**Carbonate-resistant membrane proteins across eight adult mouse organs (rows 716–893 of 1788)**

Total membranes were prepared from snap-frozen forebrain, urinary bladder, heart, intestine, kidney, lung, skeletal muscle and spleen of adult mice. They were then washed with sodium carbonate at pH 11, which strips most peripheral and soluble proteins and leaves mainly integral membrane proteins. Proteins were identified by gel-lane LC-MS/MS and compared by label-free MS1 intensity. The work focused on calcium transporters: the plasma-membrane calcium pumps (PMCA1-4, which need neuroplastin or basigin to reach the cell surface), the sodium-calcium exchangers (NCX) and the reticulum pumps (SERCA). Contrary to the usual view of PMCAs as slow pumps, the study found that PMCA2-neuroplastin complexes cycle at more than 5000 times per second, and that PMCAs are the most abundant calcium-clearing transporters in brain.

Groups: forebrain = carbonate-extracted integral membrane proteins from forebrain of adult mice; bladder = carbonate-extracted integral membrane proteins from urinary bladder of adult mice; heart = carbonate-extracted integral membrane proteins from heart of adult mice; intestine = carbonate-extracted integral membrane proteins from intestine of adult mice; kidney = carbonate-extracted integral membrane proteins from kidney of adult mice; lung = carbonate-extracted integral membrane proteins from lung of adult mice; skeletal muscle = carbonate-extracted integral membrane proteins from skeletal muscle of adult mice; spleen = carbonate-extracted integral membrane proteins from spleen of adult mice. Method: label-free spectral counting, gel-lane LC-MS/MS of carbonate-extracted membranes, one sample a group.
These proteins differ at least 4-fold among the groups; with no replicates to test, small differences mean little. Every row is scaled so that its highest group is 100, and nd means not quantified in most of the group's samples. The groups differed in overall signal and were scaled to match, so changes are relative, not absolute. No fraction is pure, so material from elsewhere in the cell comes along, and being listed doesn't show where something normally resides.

| symbol | protein id | forebrain | bladder | heart | intestine | kidney | lung | skeletal muscle | spleen |
| --- | --- | --- | --- | --- | --- | --- | --- | --- | --- |
| Ighm | P01872 | nd | 16 | 41 | 3 | nd | 42 | 5 | 100 |
| Coro1a | O89053 | 66 | 16 | 10 | 27 | 7 | 45 | nd | 100 |
| Nup210 | Q9QY81 | nd | nd | nd | 72 | 3 | 23 | nd | 100 |
| Golm1 | Q91XA2 | nd | 3 | nd | 100 | 3 | 23 | nd | 27 |
| Fmo4 | Q8VHG0 | nd | nd | nd | 100 | 96 | 11 | nd | nd |
| Apoa4 | P06728 | nd | 26 | 16 | 100 | 48 | 34 | 43 | nd |
| Rasip1 | Q3U0S6 | nd | nd | 10 | nd | nd | 100 | nd | 3 |
| Lmo7 | A0AAQ4VMW3 | nd | nd | 5 | nd | 3 | 100 | 5 | nd |
| Hsd11b1 | P50172 | 4 | 47 | 26 | 24 | 76 | 100 | 33 | 61 |
| Hspa1b | P17879 | 28 | 100 | nd | 14 | 48 | 46 | nd | 12 |
| Csrp1 | P97315 | 31 | 100 | 5 | 28 | 28 | 54 | nd | 67 |
| Bcs1l | Q9CZP5 | 67 | 40 | 100 | 35 | 49 | 37 | 60 | 9 |
| Fgg | Q8VCM7 | nd | 34 | 100 | 17 | 7 | 89 | 5 | 62 |
| Ndufa2 | Q9CQ75 | 32 | 20 | 100 | 28 | 45 | 20 | 66 | 19 |
| Csrp3 | P50462 | nd | nd | 100 | nd | nd | 3 | 16 | nd |
| Acsl3 | Q9CZW4 | 88 | 37 | nd | 39 | 14 | 17 | 100 | 3 |
| Coq9 | Q8K1Z0 | 20 | 3 | 48 | nd | 14 | 3 | 100 | nd |
| Dlg1 | Q811D0 | 100 | 24 | 11 | 39 | 32 | 32 | nd | 25 |
| Vps45 | P97390 | 100 | 31 | 5 | 46 | 42 | 38 | 6 | 44 |
| Apoe | P08226 | 100 | 31 | 96 | 35 | 49 | 70 | 17 | 34 |
| Gdi2 | Q61598 | 100 | 71 | 53 | 21 | 46 | 87 | 17 | 84 |
| Nefh | P19246 | 100 | nd | nd | nd | nd | nd | 17 | nd |
| Prdx6 | O08709 | 65 | 24 | 22 | 11 | 11 | 100 | nd | 22 |
| Jup | Q02257 | 24 | 41 | 70 | 79 | 25 | 100 | nd | 6 |
| Lpgat1 | Q91YX5 | 20 | 24 | 22 | 100 | 32 | 21 | 6 | 9 |
| Kif5b | Q61768 | 36 | 75 | 54 | 100 | 25 | 94 | 11 | 63 |
| Gfpt1 | P47856 | nd | 7 | nd | 100 | nd | 6 | nd | 3 |
| Erbin | Q80TH2 | 12 | 24 | 11 | 100 | 25 | 56 | 6 | 79 |
| Slc25a15 | Q9WVD5 | 8 | 3 | 27 | 100 | 99 | 6 | 11 | 16 |
| Sel1l | Q9Z2G6 | 49 | 41 | 5 | 100 | 67 | 44 | nd | 32 |
| Erlin1 | Q91X78 | 20 | 41 | 5 | 100 | 75 | 24 | 22 | 32 |
| Wdr1 | O88342 | 81 | 100 | 5 | 29 | 18 | 71 | 17 | 98 |
| Pdlim7 | Q3TJD7 | nd | 100 | nd | 14 | nd | 15 | 23 | 35 |
| Ndrg1 | Q62433 | 53 | 14 | nd | 29 | 100 | 6 | 6 | 10 |
| Arhgef1 | Q61210 | nd | 4 | nd | nd | nd | 15 | nd | 100 |
| Cct4 | P80315 | 79 | 77 | 28 | 62 | 58 | 60 | 12 | 100 |
| Cd180 | Q62192 | nd | 4 | nd | 4 | nd | 18 | nd | 100 |
| Slco2a1 | Q9EPT5 | nd | 7 | nd | 15 | 11 | 100 | nd | 42 |
| Sftpa1 | P35242 | nd | nd | 11 | nd | nd | 100 | nd | nd |
| Slc2a3 | P32037 | 100 | nd | 44 | 7 | nd | 42 | nd | 65 |
| Pacsin1 | Q61644 | 100 | nd | nd | nd | 7 | 3 | nd | nd |
| Prkce | P16054 | 100 | nd | nd | nd | nd | 12 | nd | nd |
| Dnm1l | Q8K1M6 | 100 | 14 | 6 | nd | nd | 3 | 6 | 13 |
| Cdh13 | Q9WTR5 | 50 | 39 | 100 | 11 | nd | 36 | 99 | 3 |
| Sdr39u1 | Q5M8N4 | 33 | 28 | 100 | 7 | 40 | 15 | 52 | 7 |
| Cryab | P23927 | 33 | 14 | 100 | nd | 22 | 6 | 64 | nd |
| Tmed10 | Q9D1D4 | 21 | 71 | 39 | 100 | 70 | 61 | 58 | 78 |
| Golga5 | Q9QYE6 | 29 | 43 | 17 | 100 | 63 | 34 | 12 | 52 |
| Pcyt1a | P49586 | nd | 7 | 6 | 100 | 4 | 21 | 6 | 26 |
| Rdh7 | O88451 | nd | nd | 6 | 100 | nd | nd | nd | nd |
| Tbl2 | Q9R099 | 29 | 43 | 33 | 100 | 63 | 67 | 23 | 75 |
| Nt5e | Q61503 | 29 | 100 | 6 | 30 | 55 | 92 | 12 | 59 |
| Aldh3b2 | E9Q3E1 | nd | 100 | nd | nd | nd | 3 | nd | nd |
| Stxbp2 | Q64324 | nd | 25 | nd | 4 | 100 | 64 | 6 | 39 |
| Galnt3 | P70419 | nd | 4 | nd | 78 | 100 | 3 | nd | 20 |
| Atp6v0d2 | Q80SY3 | nd | nd | nd | nd | 100 | 3 | nd | nd |
| Snta1 | Q61234 | 4 | nd | 39 | 4 | nd | nd | 100 | nd |
| Slc37a4 | A0A1L1SUI3 | 4 | 11 | nd | 37 | 56 | nd | 100 | 7 |
| Dcn | P28654 | nd | 79 | 11 | 15 | nd | 18 | 100 | 3 |
| Cel | Q64285 | 4 | nd | nd | nd | nd | nd | nd | 100 |
| Hmox1 | P14901 | nd | nd | nd | nd | 11 | 9 | nd | 100 |
| Tlr9 | Q9EQU3 | nd | 4 | nd | 4 | nd | 3 | nd | 100 |
| Ptpn6 | P29351 | nd | nd | nd | nd | nd | 19 | nd | 100 |
| Sftpc | P21841 | nd | nd | 6 | nd | nd | 100 | nd | nd |
| Nrp1 | P97333 | 26 | 7 | 29 | 4 | 8 | 100 | 6 | 7 |
| Scamp1 | Q8K021 | 100 | 26 | 6 | 23 | 42 | 51 | 18 | 44 |
| Mff | Q6PCP5 | 100 | 33 | 93 | 27 | 11 | 28 | 67 | 24 |
| Baiap2 | Q8BKX1 | 100 | nd | nd | nd | 88 | 13 | nd | nd |
| Iars2 | Q8BIJ6 | 100 | 59 | 29 | 15 | 27 | 16 | 42 | 3 |
| Gpm6b | P35803 | 100 | nd | nd | nd | nd | nd | nd | 7 |
| Fyn | P39688 | 100 | 4 | 17 | 19 | 8 | 35 | nd | 47 |
| Slc25a46 | Q9CQS4 | 100 | 59 | 75 | 19 | 34 | 22 | 12 | 47 |
| Abcg5 | Q99PE8 | 4 | 4 | nd | 100 | nd | nd | nd | nd |
| Slc7a8 | Q9QXW9 | 44 | nd | nd | 100 | 50 | nd | 6 | 37 |
| Cdhr2 | E9Q7P9 | nd | nd | nd | 100 | 61 | 3 | nd | nd |
| Lpcat3 | Q91V01 | nd | 33 | 17 | 100 | 46 | 35 | 24 | 34 |
| Slc43a2 | Q8CGA3 | 26 | 4 | nd | 100 | 61 | 6 | nd | 34 |
| Dgat1 | Q9Z2A7 | nd | 26 | 12 | 100 | 31 | 10 | 18 | 14 |
| Pigs | Q6PD26 | 48 | 52 | 17 | 100 | 54 | 57 | 42 | 71 |
| Macroh2a1 | Q9QZQ8 | 44 | 100 | nd | 73 | 8 | 76 | 42 | 72 |
| Hsd11b2 | P51661 | nd | nd | nd | 8 | 100 | nd | nd | nd |
| Atp6v1g1 | Q9CR51 | 18 | nd | nd | 15 | 100 | 10 | nd | 14 |
| Smpd2 | O70572 | 4 | 45 | 47 | 89 | 100 | 19 | 18 | 14 |
| Slc22a1 | O08966 | nd | nd | nd | 19 | 100 | nd | nd | nd |
| Nucb1 | Q02819 | 31 | 41 | 12 | 39 | 100 | 61 | 37 | nd |
| Etfb | Q9DCW4 | 40 | 41 | 100 | nd | 43 | 32 | 86 | 3 |
| Akap1 | O08715 | 22 | 22 | 100 | 27 | 4 | 13 | 31 | 21 |
| Gp1ba | O35930 | nd | nd | 47 | nd | 4 | 51 | nd | 100 |
| Lbr | Q3U9G9 | nd | 83 | 12 | 98 | 23 | 90 | 31 | 100 |
| Mfge8 | P21956 | nd | 30 | 77 | 12 | nd | 51 | 37 | 100 |
| Coro1c | Q9WUM4 | 71 | 79 | 6 | 78 | 70 | 100 | 6 | 69 |
| Inmt | P40936 | nd | 26 | nd | nd | 39 | 100 | 12 | nd |
| Rmdn2 | Q8BSE0 | 4 | 30 | 6 | 8 | 12 | 100 | nd | 7 |
| Mavs | Q8VCF0 | 4 | 50 | 54 | 28 | 4 | 46 | 100 | 21 |
| Entpd2 | O55026 | 45 | 80 | 60 | 36 | 8 | 52 | 100 | 35 |
| Cd163 | Q2VLH6 | nd | 53 | 48 | 20 | 4 | 36 | 100 | 70 |
| Ugp2 | Q91ZJ5 | 40 | 46 | 24 | 4 | 12 | 20 | 100 | 4 |
| Pon3 | Q62087 | 9 | 69 | 42 | 64 | 20 | 98 | 100 | 35 |
| Galnt2 | Q6PB93 | 5 | 65 | nd | 100 | 36 | 46 | 13 | 78 |
| Atp7a | Q64430 | nd | 8 | nd | 100 | 52 | 36 | nd | nd |
| Sec63 | Q8VHE0 | 5 | 27 | nd | 100 | 44 | 49 | 13 | 46 |
| St14 | P56677 | nd | nd | nd | 100 | 16 | nd | nd | 4 |
| Cyp4f16 | Q99N17 | nd | 8 | nd | 100 | nd | 7 | nd | 11 |
| Col6a5 | A6H584 | 5 | 100 | nd | 4 | nd | nd | 13 | nd |
| Skt | A2AQ25 | 100 | 4 | nd | 20 | nd | 17 | nd | 4 |
| Farp1 | F8VPU2 | 100 | 46 | 6 | 40 | 44 | 50 | 6 | 7 |
| Grm2 | Q14BI2 | 100 | 4 | nd | nd | nd | nd | nd | nd |
| Ywhae | P62259 | 100 | 58 | 12 | 4 | 28 | 56 | 32 | 21 |
| Dnajc5 | P60904 | 100 | 23 | 30 | 28 | 36 | 30 | 25 | 25 |
| Sorbs2 | Q3UTJ2 | 100 | 31 | 6 | nd | nd | nd | nd | 82 |
| Yme1l1 | O88967 | 23 | 23 | 61 | 40 | 100 | 43 | 13 | 67 |
| Hck | P08103 | nd | nd | nd | 4 | nd | 63 | nd | 100 |
| Rftn1 | Q6A0D4 | 14 | 12 | 24 | 20 | nd | 50 | 19 | 100 |
| Atp11c | Q9QZW0 | nd | nd | nd | 8 | 68 | 27 | nd | 100 |
| Rps3a | P97351 | 27 | 47 | 12 | 57 | 36 | 30 | 19 | 100 |
| Ndufab1 | Q9CR21 | 33 | 20 | 100 | 25 | 33 | 3 | 72 | 37 |
| Tmem65 | Q4VAE3 | 66 | 8 | 100 | 8 | 12 | 21 | 59 | 40 |
| Mtfp1 | Q9CRB8 | 42 | nd | 100 | 17 | 21 | nd | 26 | 4 |
| Mcur1 | Q9CXD6 | nd | 20 | 100 | 37 | 78 | 38 | 13 | 44 |
| Evpl | Q9D952 | nd | 100 | nd | nd | nd | 3 | 7 | nd |
| Sntb2 | Q61235 | nd | 100 | 6 | 37 | 46 | 82 | 13 | 66 |
| Me1 | P06801 | 9 | 100 | 6 | 12 | 58 | 34 | 33 | 4 |
| Cant1 | Q8VCF1 | nd | nd | nd | 100 | 4 | 3 | nd | 11 |
| Rdh11 | Q9QYF1 | 33 | 28 | 13 | 100 | 29 | 41 | 33 | 37 |
| Slc4a7 | Q8BTY2 | 5 | nd | nd | 100 | nd | nd | nd | nd |
| Surf4 | Q64310 | 14 | 48 | 38 | 100 | 62 | 45 | 59 | 44 |
| Tor1aip2 | Q8BYU6 | nd | 32 | nd | 100 | 29 | 31 | 26 | 22 |
| Lima1 | Q9ERG0 | nd | 28 | nd | 100 | 25 | 34 | nd | 59 |
| Map4 | P27546 | 28 | 24 | 25 | nd | nd | 100 | 46 | 11 |
| Mprip | P97434 | nd | nd | nd | nd | 12 | 100 | nd | 22 |
| Chchd6 | Q91VN4 | 90 | 68 | 57 | 21 | 100 | 38 | 26 | 70 |
| Nono | Q99K48 | nd | 4 | nd | nd | nd | nd | nd | 100 |
| Ms4a1 | P19437 | nd | nd | nd | nd | nd | 21 | nd | 100 |
| Hm13 | Q9D8V0 | 9 | 40 | 6 | 96 | 58 | 48 | 7 | 100 |
| Slc40a1 | Q9JHI9 | nd | nd | 13 | nd | nd | 7 | nd | 100 |
| Lancl2 | Q9JJK2 | 100 | nd | nd | nd | nd | 7 | nd | nd |
| Anks1b | Q8BIZ1 | 100 | 4 | nd | nd | nd | nd | nd | nd |
| Fscn1 | Q61553 | 100 | 8 | nd | nd | nd | nd | nd | 4 |
| Stxbp5 | Q8K400 | 100 | nd | nd | 8 | 4 | nd | nd | 15 |
| Prkacb | P68181 | 100 | 61 | 13 | 13 | nd | 31 | 53 | 30 |
| Plxnd1 | Q3UH93 | 100 | nd | nd | nd | nd | 3 | nd | 4 |
| Suclg1 | Q9WUM5 | 58 | 20 | 64 | 13 | 8 | 14 | 100 | 34 |
| Stbd1 | Q8C7E7 | nd | 16 | nd | nd | nd | 3 | 100 | 37 |
| Eef1a2 | P62631 | 67 | nd | 77 | nd | nd | nd | 100 | 7 |
| Camk2g | Q923T9 | 67 | 37 | nd | nd | nd | 14 | 100 | nd |
| Anxa3 | O35639 | nd | 37 | nd | nd | nd | 100 | 27 | 11 |
| Acsl4 | Q9QUJ7 | 59 | 8 | nd | 4 | nd | 100 | nd | 50 |
| Slc44a2 | Q8BY89 | 44 | 62 | 20 | 22 | 22 | 100 | 96 | 84 |
| Nherf2 | Q9JHL1 | 10 | nd | 33 | nd | 39 | 100 | nd | 31 |
| Pakap | O54931 | 20 | 4 | 20 | nd | 69 | 100 | nd | nd |
| Serpina1d | Q00897 | nd | 67 | 91 | 17 | 65 | 100 | 96 | 31 |
| Cspg4 | Q8VHY0 | 10 | 100 | 7 | 13 | 9 | 36 | nd | nd |
| Col14a1 | Q80X19 | nd | 100 | nd | nd | nd | 4 | nd | 4 |
| Acaa1b | Q8VCH0 | 5 | 100 | 20 | 69 | 73 | 57 | nd | 23 |
| Cux1 | P70403 | 10 | 13 | nd | 100 | 26 | 18 | 7 | 27 |
| Pigt | Q8BXQ2 | 25 | 46 | 26 | 100 | 39 | 50 | 41 | 58 |
| Tm9sf4 | Q8BH24 | 54 | 54 | 26 | 100 | 61 | 43 | 21 | 58 |
| Lrrc1 | Q80VQ1 | nd | 25 | 7 | 100 | 39 | 32 | nd | 4 |
| Tm9sf1 | Q9DBU0 | nd | 8 | nd | 100 | 48 | 21 | nd | 27 |
| Atp6v0a2 | P15920 | 15 | 13 | nd | 100 | 30 | 21 | nd | 31 |
| Ptpn1 | P35821 | 15 | 42 | nd | 22 | 9 | 61 | 14 | 100 |
| Rps6 | P62754 | 25 | 46 | 13 | 52 | 13 | 25 | 34 | 100 |
| Rp2 | Q9EPK2 | 39 | 21 | 26 | 52 | 39 | 47 | 7 | 100 |
| Vasp | P70460 | nd | nd | nd | 4 | nd | 22 | nd | 100 |
| Rps7 | P62082 | nd | 13 | nd | 48 | 4 | 11 | 7 | 100 |
| Fkbp11 | Q9D1M7 | nd | 8 | nd | 22 | nd | 7 | nd | 100 |
| Spcs2 | Q9CYN2 | 25 | 46 | 46 | 91 | 61 | 57 | 62 | 100 |
| Cpox | P36552 | nd | 4 | 20 | nd | 100 | 22 | nd | 12 |
| Akr1a1 | Q9JII6 | 15 | 29 | nd | 17 | 100 | 11 | nd | 15 |
| Tmem30a | Q8VEK0 | 99 | 17 | 13 | 31 | 100 | 86 | 21 | 58 |
| Myo5b | P21271 | nd | 4 | nd | 31 | 100 | 4 | nd | nd |
| Ca12 | Q8CI85 | nd | nd | nd | 13 | 100 | nd | nd | nd |
| Vamp2 | P63044 | 100 | 4 | 7 | nd | nd | 7 | nd | 4 |
| Rab3c | P62823 | 100 | 4 | nd | nd | nd | nd | nd | 4 |
| Vps35 | Q9EQH3 | 100 | 93 | 13 | 31 | 26 | 73 | 21 | 47 |
| Cadm1 | Q8R5M8 | 100 | nd | nd | nd | 22 | 51 | nd | 55 |
| Thy1 | P01831 | 100 | 38 | 27 | 31 | nd | 22 | 14 | 47 |
| Pclo | Q9QYX7 | 100 | 4 | nd | 4 | 4 | 4 | 7 | 4 |